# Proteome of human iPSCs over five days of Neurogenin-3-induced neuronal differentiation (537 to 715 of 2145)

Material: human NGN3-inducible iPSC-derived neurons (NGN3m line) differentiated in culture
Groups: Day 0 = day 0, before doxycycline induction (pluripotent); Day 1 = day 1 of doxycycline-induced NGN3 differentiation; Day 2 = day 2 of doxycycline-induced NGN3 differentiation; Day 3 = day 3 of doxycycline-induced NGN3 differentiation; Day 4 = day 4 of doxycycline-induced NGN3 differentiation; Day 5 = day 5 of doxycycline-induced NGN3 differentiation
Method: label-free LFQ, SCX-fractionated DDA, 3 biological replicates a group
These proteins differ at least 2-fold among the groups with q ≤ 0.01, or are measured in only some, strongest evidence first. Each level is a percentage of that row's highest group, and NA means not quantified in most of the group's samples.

| gene | protein | Day 0 | Day 1 | Day 2 | Day 3 | Day 4 | Day 5 |
| --- | --- | --- | --- | --- | --- | --- | --- |
| FLOT1 | Flotillin-1 | 34 | 44 | 46 | 54 | 79 | 100 |
| CPS1 | Carbamoyl-phosphate synthase [ammonia], mitochondrial | 40 | 32 | 49 | 75 | 83 | 100 |
| SAMHD1 | Deoxynucleoside triphosphate triphosphohydrolase SAMHD1 | 100 | 84 | 56 | 42 | 41 | 29 |
| NUDC | Nuclear migration protein nudC | 82 | 100 | 96 | 75 | 56 | 31 |
| HACD3 | Very-long-chain (3R)-3-hydroxyacyl-CoA dehydratase 3 | 19 | 35 | 38 | 48 | 53 | 100 |
| ANXA5 | Annexin A5 | 32 | 74 | 100 | 96 | 70 | 49 |
| PCK2 | Phosphoenolpyruvate carboxykinase [GTP], mitochondrial | 42 | 39 | 36 | 43 | 57 | 100 |
| CAPN2 | Calpain-2 catalytic subunit | 51 | 26 | 43 | 82 | 79 | 100 |
| EEF1B2 | Elongation factor 1-beta | 95 | 100 | 91 | 63 | 51 | 39 |
| CHLSN | Protein cholesin | 100 | 80 | 46 | 40 | 35 | 31 |
| STX12 | Syntaxin-12 | NA | 15 | 17 | 32 | 59 | 100 |
| SMAP | Small acidic protein | 87 | 94 | 100 | 65 | 55 | 22 |
| SIRT1 | NAD-dependent protein deacetylase sirtuin-1 | 100 | 78 | 58 | 50 | 50 | 26 |
| UBAP2 | Ubiquitin-associated protein 2 | 100 | 98 | 73 | 62 | 46 | 33 |
| ASRGL1 | Isoaspartyl peptidase/L-asparaginase | 30 | 72 | 100 | 78 | 63 | 41 |
| QRICH1 | Transcriptional regulator QRICH1 | 84 | 100 | 87 | 72 | 67 | 33 |
| ABAT | 4-aminobutyrate aminotransferase, mitochondrial | NA | 13 | 25 | 28 | 47 | 100 |
| G3BP1 | Ras GTPase-activating protein-binding protein 1 | 100 | 87 | 64 | 52 | 41 | 33 |
| S100A13 | Protein S100-A13 | 30 | 53 | 99 | 100 | 81 | 42 |
| RPAP3 | RNA polymerase II-associated protein 3 | 100 | 97 | 90 | 73 | 54 | 34 |
| RAP2B | Ras-related protein Rap-2b | 26 | 31 | 30 | 41 | 63 | 100 |
| PINX1 | PIN2/TERF1-interacting telomerase inhibitor 1 | 100 | 81 | 58 | 49 | 45 | 27 |
| UBXN7 | UBX domain-containing protein 7 | 100 | 96 | 90 | 79 | 58 | 31 |
| ETFB | Electron transfer flavoprotein subunit beta | 37 | 39 | 48 | 64 | 70 | 100 |
| EIF4H | Eukaryotic translation initiation factor 4H | 100 | 94 | 94 | 84 | 61 | 34 |
| DNAJC9 | DnaJ homolog subfamily C member 9 | 77 | 81 | 100 | 98 | 79 | 35 |
| NCL | Nucleolin | 100 | 82 | 82 | 75 | 64 | 35 |
| PYGL | Glycogen phosphorylase, liver form | 100 | 60 | 49 | 45 | 37 | 25 |
| SEPTIN5 | Septin-5 | NA | NA | NA | NA | 22 | 100 |
| RPIA | Ribose-5-phosphate isomerase | 61 | 80 | 100 | 72 | 44 | 27 |
| VASP | Vasodilator-stimulated phosphoprotein | 56 | 100 | 86 | 57 | 41 | 32 |
| GFM2 | Ribosome-releasing factor 2, mitochondrial | 33 | 25 | 29 | 31 | 48 | 100 |
| GTF2F2 | General transcription factor IIF subunit 2 | 72 | 100 | 98 | 94 | 71 | 25 |
| YTHDF2 | YTH domain-containing family protein 2 | 93 | 100 | 77 | 70 | 64 | 31 |
| METAP2 | Methionine aminopeptidase 2 | 75 | 94 | 100 | 66 | 46 | 33 |
| CORO2B | Coronin-2B | NA | 15 | 32 | 58 | 64 | 100 |
| DYNLRB1 | Dynein light chain roadblock-type 1 | 30 | 35 | 39 | 49 | 58 | 100 |
| RNASEH2A | Ribonuclease H2 subunit A | 67 | 84 | 100 | 94 | 58 | 30 |
| RPS12 | Small ribosomal subunit protein eS12 | 67 | 100 | 91 | 71 | 66 | 33 |
| CHAF1B | Chromatin assembly factor 1 subunit B | 84 | 100 | 86 | 59 | 35 | NA |
| SRSF7 | Serine/arginine-rich splicing factor 7 | 28 | 48 | 54 | 67 | 59 | 100 |
| CNTN2 | Contactin-2 | NA | NA | NA | NA | 27 | 100 |
| UNC13B | Protein unc-13 homolog B | 17 | NA | 24 | NA | 47 | 100 |
| NCAPH | Condensin complex subunit 2 | 95 | 100 | 91 | 77 | 53 | 33 |
| ERBB2 | Receptor tyrosine-protein kinase erbB-2 | 100 | 25 | NA | 19 | NA | NA |
| SMPDL3B | Acid sphingomyelinase-like phosphodiesterase 3b | 100 | 67 | 23 | NA | NA | NA |
| ENSA | Alpha-endosulfine | 77 | 100 | 87 | 70 | 54 | 27 |
| NOVA2 | RNA-binding protein Nova-2 | 38 | 35 | 58 | 81 | 100 | 87 |
| COQ8A | Atypical kinase COQ8A, mitochondrial | 30 | 23 | 57 | 74 | 82 | 100 |
| PHAX | Phosphorylated adapter RNA export protein | 74 | 100 | 82 | 74 | 54 | 25 |
| TRIM25 | E3 ubiquitin/ISG15 ligase TRIM25 | 100 | 64 | 46 | 27 | 23 | 20 |
| ALDOA | Fructose-bisphosphate aldolase A | 90 | 100 | 96 | 62 | 55 | 39 |
| DPYSL2 | Dihydropyrimidinase-related protein 2 | 38 | 60 | 81 | 77 | 89 | 100 |
| SERBP1 | SERPINE1 mRNA-binding protein 1 | 97 | 100 | 89 | 69 | 61 | 33 |
| CBFB | Core-binding factor subunit beta | 23 | 64 | 94 | 100 | 89 | 80 |
| SEC22B | Vesicle-trafficking protein SEC22b | 37 | 42 | 49 | 59 | 73 | 100 |
| CHD7 | Chromodomain-helicase-DNA-binding protein 7 | 39 | 68 | 77 | 100 | 100 | 97 |
| NDUFAF4 | NADH dehydrogenase [ubiquinone] 1 alpha subcomplex assembly factor 4 | 34 | 44 | 51 | 70 | 81 | 100 |
| CDC20 | Cell division cycle protein 20 homolog | 88 | 100 | 89 | 50 | 25 | NA |
| EDRF1 | Erythroid differentiation-related factor 1 | 88 | 100 | 66 | 41 | 29 | 30 |
| STXBP2 | Syntaxin-binding protein 2 | 42 | 56 | 100 | 79 | 65 | 34 |
| ZNF516 | Zinc finger protein 516 | NA | 23 | 56 | 100 | 100 | 97 |
| TTC1 | Tetratricopeptide repeat protein 1 | 100 | 92 | 79 | 56 | 50 | 33 |
| LZTS1 | Leucine zipper putative tumor suppressor 1 | NA | 28 | 42 | 87 | 97 | 100 |
| ACADS | Short-chain specific acyl-CoA dehydrogenase, mitochondrial | NA | NA | 20 | 49 | 56 | 100 |
| DCTN5 | Dynactin subunit 5 | 30 | 26 | 34 | 48 | 49 | 100 |
| NAMPT | Nicotinamide phosphoribosyltransferase | 100 | 71 | 60 | 64 | 51 | 35 |
| WDR47 | WD repeat-containing protein 47 | NA | NA | NA | 24 | 56 | 100 |
| SLC25A11 | Mitochondrial 2-oxoglutarate/malate carrier protein | 24 | 26 | 36 | 58 | 63 | 100 |
| UBE2V1 | Ubiquitin-conjugating enzyme E2 variant 1 | 84 | 100 | 99 | 99 | 65 | 37 |
| AK1 | Adenylate kinase isoenzyme 1 | 27 | 31 | 52 | 74 | 100 | 86 |
| SNX4 | Sorting nexin-4 | 32 | 33 | 61 | 58 | 80 | 100 |
| L1RE1 | LINE-1 retrotransposable element ORF1 protein | 53 | 100 | 88 | 76 | 44 | 27 |
| ITGAV | Integrin alpha-V | 68 | 100 | 55 | 46 | 38 | 31 |
| MTHFD2 | Bifunctional methylenetetrahydrofolate dehydrogenase/cyclohydrolase, mitochondrial | 61 | 70 | 56 | 39 | 42 | 100 |
| KIF20A | Kinesin-like protein KIF20A | 75 | 94 | 100 | 71 | 30 | 35 |
| CIT | Citron Rho-interacting kinase | 100 | 83 | 74 | 68 | 26 | NA |
| PRMT1 | Protein arginine N-methyltransferase 1 | 100 | 91 | 71 | 67 | 55 | 34 |
| TNRC6B | Trinucleotide repeat-containing gene 6B protein | 73 | 91 | 100 | 83 | 64 | 24 |
| RPUSD2 | Pseudouridylate synthase RPUSD2 | 100 | 72 | 53 | 47 | 44 | 27 |
| MICALL1 | MICAL-like protein 1 | NA | NA | 27 | 38 | 62 | 100 |
| DYNC1LI1 | Cytoplasmic dynein 1 light intermediate chain 1 | 38 | 36 | 40 | 49 | 72 | 100 |
| CDV3 | Protein CDV3 homolog | 100 | 85 | 74 | 61 | 49 | 30 |
| ENO1 | Alpha-enolase | 78 | 99 | 100 | 84 | 59 | 41 |
| RACGAP1 | Rac GTPase-activating protein 1 | 69 | 89 | 100 | 81 | 30 | NA |
| NUP210 | Nuclear pore membrane glycoprotein 210 | 100 | 43 | 22 | 24 | 26 | 25 |
| RTF1 | RNA polymerase-associated protein RTF1 homolog | 83 | 99 | 94 | 100 | 79 | 29 |
| GNAI2 | Guanine nucleotide-binding protein G(i) subunit alpha-2 | 38 | 44 | 49 | 56 | 75 | 100 |
| MCM3 | DNA replication licensing factor MCM3 | 100 | 89 | 76 | 62 | 45 | 35 |
| MMUT | Methylmalonyl-CoA mutase, mitochondrial | 36 | 37 | 41 | 55 | 66 | 100 |
| HMGCL | Hydroxymethylglutaryl-CoA lyase, mitochondrial | 43 | 33 | 27 | 36 | 50 | 100 |
| SQLE | Squalene monooxygenase | 57 | 100 | 58 | 33 | 45 | 52 |
| SRFBP1 | Serum response factor-binding protein 1 | 82 | 100 | 74 | 38 | 36 | 24 |
| ATP5F1B | ATP synthase F(1) complex subunit beta, mitochondrial | 37 | 37 | 39 | 40 | 52 | 100 |
| ATXN10 | Ataxin-10 | 100 | 41 | 31 | 51 | 68 | 59 |
| HDGF | Hepatoma-derived growth factor | 62 | 83 | 96 | 100 | 86 | 36 |
| ATL1 | Atlastin-1 | NA | NA | NA | 23 | 48 | 100 |
| SUGT1 | Protein SGT1 homolog | 67 | 97 | 100 | 85 | 56 | 37 |
| SLC3A2 | Amino acid transporter heavy chain SLC3A2 | 100 | 73 | 50 | 38 | 50 | 82 |
| DNAJC2 | DnaJ homolog subfamily C member 2 | 100 | 97 | 88 | 72 | 56 | 19 |
| INCENP | Inner centromere protein | 92 | 100 | 97 | 67 | 31 | NA |
| CDCA7L | Cell division cycle-associated 7-like protein | 100 | 45 | 26 | NA | NA | NA |
| ARRB1 | Beta-arrestin-1 | 100 | 55 | 36 | 23 | 31 | 26 |
| STMN1 | Stathmin | 29 | 54 | 96 | 99 | 100 | 78 |
| PUS1 | Pseudouridylate synthase 1 homolog | 100 | 72 | 50 | 36 | 37 | 33 |
| PDPK1/PDPK2P | 3-phosphoinositide-dependent protein kinase 1 | 27 | 23 | 32 | 60 | 69 | 100 |
| MSI2 | RNA-binding protein Musashi homolog 2 | 31 | 41 | 50 | 55 | 89 | 100 |
| MRFAP1 | MORF4 family-associated protein 1 | 49 | 100 | 81 | 51 | 29 | 18 |
| CYB5R3 | NADH-cytochrome b5 reductase 3 | 34 | 40 | 45 | 48 | 68 | 100 |
| CBS | Cystathionine beta-synthase | 93 | 100 | 63 | 52 | 39 | 29 |
| SNX5 | Sorting nexin-5 | 100 | 80 | 81 | 74 | 55 | 36 |
| SYP | Synaptophysin | NA | NA | NA | 10 | 45 | 100 |
| NEUROG3 | Neurogenin-3 | NA | 100 | 95 | 55 | 31 | 47 |
| OGDH | 2-oxoglutarate dehydrogenase complex component E1 | 37 | 47 | 58 | 63 | 69 | 100 |
| BRD1 | Bromodomain-containing protein 1 | 46 | 27 | 32 | 44 | 73 | 100 |
| CAPG | Macrophage-capping protein | 51 | 93 | 100 | 82 | 56 | 25 |
| NUDT15 | Nucleotide triphosphate diphosphatase NUDT15 | 40 | 73 | 100 | 100 | 61 | 22 |
| APIP | Methylthioribulose-1-phosphate dehydratase | 88 | 97 | 100 | 82 | 86 | 30 |
| FEN1 | Flap endonuclease 1 | 83 | 93 | 100 | 88 | 74 | 39 |
| HK1 | Hexokinase-1 | 47 | 36 | 36 | 54 | 60 | 100 |
| NCAPD2 | Condensin complex subunit 1 | 91 | 100 | 95 | 87 | 58 | 36 |
| GPATCH4 | G patch domain-containing protein 4 | 100 | 50 | 40 | 30 | 31 | 26 |
| MTAP | S-methyl-5'-thioadenosine phosphorylase | 80 | 100 | 88 | 71 | 57 | 37 |
| ZNF622 | Cytoplasmic 60S subunit biogenesis factor ZNF622 | 92 | 100 | 77 | 65 | 58 | 31 |
| COTL1 | Coactosin-like protein | 38 | 30 | 37 | 44 | 68 | 100 |
| HNRNPA0 | Heterogeneous nuclear ribonucleoprotein A0 | 35 | 52 | 60 | 53 | 74 | 100 |
| CYP2S1 | Cytochrome P450 2S1 | 100 | 57 | 27 | 23 | 22 | NA |
| CLUH | Clustered mitochondria protein homolog | 100 | 59 | 51 | 49 | 33 | 42 |
| POLE3 | DNA polymerase epsilon subunit 3 | 100 | 91 | 97 | 93 | 71 | 34 |
| HK2 | Hexokinase-2 | 98 | 100 | 66 | 51 | 37 | 40 |
| SEPTIN3 | Neuronal-specific septin-3 | 47 | 41 | 42 | 37 | 54 | 100 |
| ALDH2 | Aldehyde dehydrogenase, mitochondrial | 44 | 37 | 34 | 36 | 40 | 100 |
| HSP90AB1 | Heat shock protein HSP 90-beta | 74 | 100 | 96 | 65 | 54 | 41 |
| MDH1 | Malate dehydrogenase, cytoplasmic | 92 | 100 | 92 | 88 | 69 | 38 |
| ANXA1 | Annexin A1 | 100 | 42 | 25 | 22 | 17 | NA |
| H1-0 | Histone H1.0 | 14 | 15 | 29 | 18 | 39 | 100 |
| MIS18BP1 | Mis18-binding protein 1 | 100 | 86 | 60 | 34 | NA | NA |
| MARK1 | Serine/threonine-protein kinase MARK1 | 34 | 42 | 50 | 50 | 92 | 100 |
| ATP2B2 | Plasma membrane calcium-transporting ATPase 2 | NA | NA | NA | 23 | 65 | 100 |
| NQO1 | NAD(P)H dehydrogenase [quinone] 1 | 100 | 65 | 42 | NA | 34 | 27 |
| SLC44A2 | Choline transporter-like protein 2 | 68 | 34 | 20 | 30 | 56 | 100 |
| PRDX5 | Peroxiredoxin-5, mitochondrial | 37 | 45 | 59 | 72 | 83 | 100 |
| SLC27A4 | Long-chain fatty acid transport protein 4 | 32 | 31 | 41 | 50 | 68 | 100 |
| MTFR1L | Mitochondrial fission regulator 1-like | NA | 16 | 17 | 27 | 31 | 100 |
| RAB6B | Ras-related protein Rab-6B | 18 | NA | NA | NA | 26 | 100 |
| HSP90AA1 | Heat shock protein HSP 90-alpha | 55 | 91 | 100 | 76 | 58 | 41 |
| ACOX1 | Peroxisomal acyl-coenzyme A oxidase 1 | 40 | 39 | 33 | 30 | 51 | 100 |
| IDI1 | Isopentenyl-diphosphate Delta-isomerase 1 | 34 | 88 | 100 | 74 | 59 | 45 |
| NONO | Non-POU domain-containing octamer-binding protein | 36 | 59 | 62 | 75 | 86 | 100 |
| EPHA1 | Ephrin type-A receptor 1 | 95 | 100 | 27 | NA | NA | NA |
| DHPS | Deoxyhypusine synthase | 72 | 72 | 100 | 78 | 67 | 26 |
| PHF21A | PHD finger protein 21A | 35 | 35 | 46 | 61 | 86 | 100 |
| SDHA | Succinate dehydrogenase [ubiquinone] flavoprotein subunit, mitochondrial | 41 | 49 | 55 | 66 | 81 | 100 |
| CDK5 | Cyclin-dependent kinase 5 | 42 | 28 | 45 | 56 | 67 | 100 |
| MYCBP2 | E3 ubiquitin-protein ligase MYCBP2 | 19 | NA | 18 | 32 | 36 | 100 |
| WFS1 | Wolframin | 39 | 27 | 29 | 38 | 63 | 100 |
| CPPED1 | Serine/threonine-protein phosphatase CPPED1 | 30 | 39 | 76 | 100 | 99 | 82 |
| RPL23A | Large ribosomal subunit protein uL23 | 97 | 100 | 87 | 80 | 70 | 40 |
| GNB2 | Guanine nucleotide-binding protein G(I)/G(S)/G(T) subunit beta-2 | 33 | 32 | 34 | 46 | 49 | 100 |
| LPP | Lipoma-preferred partner | 100 | 87 | 63 | 46 | 34 | 28 |
| SMC4 | Structural maintenance of chromosomes protein 4 | 81 | 94 | 100 | 87 | 61 | 38 |
| ACAT1 | Acetyl-CoA acetyltransferase, mitochondrial | 44 | 38 | 40 | 54 | 63 | 100 |
| VRK2 | Serine/threonine-protein kinase VRK2 | 100 | 58 | 43 | 28 | 37 | 48 |
| RANBP3 | Ran-binding protein 3 | 89 | 98 | 99 | 100 | 80 | 39 |
| ACO1 | Cytoplasmic aconitate hydratase | 82 | 100 | 78 | 62 | 46 | 30 |
| PFKP | ATP-dependent 6-phosphofructokinase, platelet type | 99 | 90 | 100 | 74 | 48 | 42 |
| BZW1 | eIF5-mimic protein 2 | 71 | 94 | 89 | 100 | 73 | 34 |
| TTC39A | Tetratricopeptide repeat protein 39A | NA | NA | 22 | 52 | 100 | 67 |
| DAG1 | Dystroglycan 1 | 100 | 34 | 38 | 45 | 33 | 31 |
| TUBB2B | Tubulin beta-2B chain | 43 | 61 | 44 | 30 | 47 | 100 |
| HSPA4 | Heat shock 70 kDa protein 4 | 99 | 100 | 86 | 69 | 57 | 43 |
| PAICS | Bifunctional phosphoribosylaminoimidazole carboxylase/phosphoribosylaminoimidazole succinocarboxamide synthetase | 96 | 100 | 90 | 74 | 49 | 42 |
| H1-5 | Histone H1.5 | 32 | 54 | 70 | 100 | 93 | 91 |
| ARMT1 | Damage-control phosphatase ARMT1 | 85 | 100 | 75 | 71 | 44 | 32 |
| UBLCP1 | Ubiquitin-like domain-containing CTD phosphatase 1 | 60 | 100 | 90 | 92 | 66 | 28 |
| EDF1 | Endothelial differentiation-related factor 1 | 88 | 100 | 91 | 83 | 74 | 39 |
| YTHDF3 | YTH domain-containing family protein 3 | 86 | 100 | 91 | 74 | 67 | 36 |
| GGCT | Gamma-glutamylcyclotransferase | 89 | 77 | 100 | 99 | 70 | 30 |
| RNH1 | Ribonuclease inhibitor | 38 | 43 | 57 | 100 | 85 | 87 |